## Intracellular metabolites of wild-type and GOT1-deficient activated mouse CD8+ T cells in serine-replete or serine-free medium

CD8+ T cells from the spleen and lymph nodes of wild-type mice, or mice with a T cell-specific deletion of GOT1, were activated with anti-CD3 and anti-CD28 for 24 hours in normal or serine-free medium. GOT1 is the cytosolic aspartate aminotransferase, which interconverts aspartate and 2-oxoglutarate with oxaloacetate and glutamate and is part of the malate–aspartate shuttle. Serine supplies one-carbon units for nucleotide synthesis and can also be made by the cells from glycolytic intermediates. Intracellular metabolites were measured by targeted LC-MS/MS.

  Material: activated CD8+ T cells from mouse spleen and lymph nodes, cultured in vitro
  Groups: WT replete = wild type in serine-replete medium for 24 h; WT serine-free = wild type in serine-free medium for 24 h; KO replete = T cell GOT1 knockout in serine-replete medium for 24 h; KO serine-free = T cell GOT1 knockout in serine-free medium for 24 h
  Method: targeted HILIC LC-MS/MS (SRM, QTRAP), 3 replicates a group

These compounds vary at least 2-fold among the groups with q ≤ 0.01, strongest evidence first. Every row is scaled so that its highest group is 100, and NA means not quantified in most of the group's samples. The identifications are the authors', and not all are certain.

AICAR: WT replete = 2, WT serine-free = 14, KO replete = 5, KO serine-free = 100; Phosphoserine: WT replete = 100, WT serine-free = 10, KO replete = 4, KO serine-free = 2; N-Acetylglutamic acid: WT replete = 73, WT serine-free = 4, KO replete = 74, KO serine-free = 100; Serine: WT replete = 100, WT serine-free = 23, KO replete = 61, KO serine-free = 9; Fructose 1,6-bisphosphate: WT replete = 9, WT serine-free = 12, KO replete = 100, KO serine-free = 36; Sedoheptulose 1,7-bisphosphate: WT replete = 21, WT serine-free = 21, KO replete = 100, KO serine-free = 42; Ribose phosphate: WT replete = 23, WT serine-free = 24, KO replete = 44, KO serine-free = 100; NADH: WT replete = 23, WT serine-free = 22, KO replete = 100, KO serine-free = 50; Octulose phosphate: WT replete = 28, WT serine-free = 24, KO replete = 100, KO serine-free = 48; Phosphorylcholine: WT replete = 100, WT serine-free = 89, KO replete = 71, KO serine-free = 31; Thymidine: WT replete = 49, WT serine-free = 30, KO replete = 100, KO serine-free = 16; Aspartic acid: WT replete = 43, WT serine-free = 33, KO replete = 100, KO serine-free = 78; Hexose phosphate: WT replete = 39, WT serine-free = 40, KO replete = 100, KO serine-free = 55; Glycerophosphocholine: WT replete = 100, WT serine-free = 100, KO replete = 89, KO serine-free = 39; Carbamoyl phosphate: WT replete = 89, WT serine-free = 100, KO replete = 39, KO serine-free = 91; Glycerol 3-phosphate: WT replete = 100, WT serine-free = 92, KO replete = 74, KO serine-free = 41; Alanine: WT replete = 60, WT serine-free = 63, KO replete = 45, KO serine-free = 100; CAR 2:0: WT replete = 100, WT serine-free = 98, KO replete = 62, KO serine-free = 47; Adenine: WT replete = 92, WT serine-free = 55, KO replete = 100, KO serine-free = 40; Homocysteine: WT replete = 44, WT serine-free = 36, KO replete = 100, KO serine-free = 73; Tryptophan: WT replete = 100, WT serine-free = 97, KO replete = 68, KO serine-free = 46; Inosine: WT replete = 95, WT serine-free = 100, KO replete = 48, KO serine-free = 53.

Serine is lowest in the two serine-free groups, and aspartate is higher in both GOT1-deficient groups than in wild-type cells, consistent with loss of cytosolic aspartate consumption. AICAR, a purine-synthesis intermediate that builds up when one-carbon (formyl-folate) supply is limiting, peaks in GOT1-deficient cells deprived of serine. Several glycolytic and pentose phosphate intermediates, including fructose 1,6-bisphosphate and sedoheptulose 1,7-bisphosphate, peak in GOT1-deficient cells in serine-replete medium.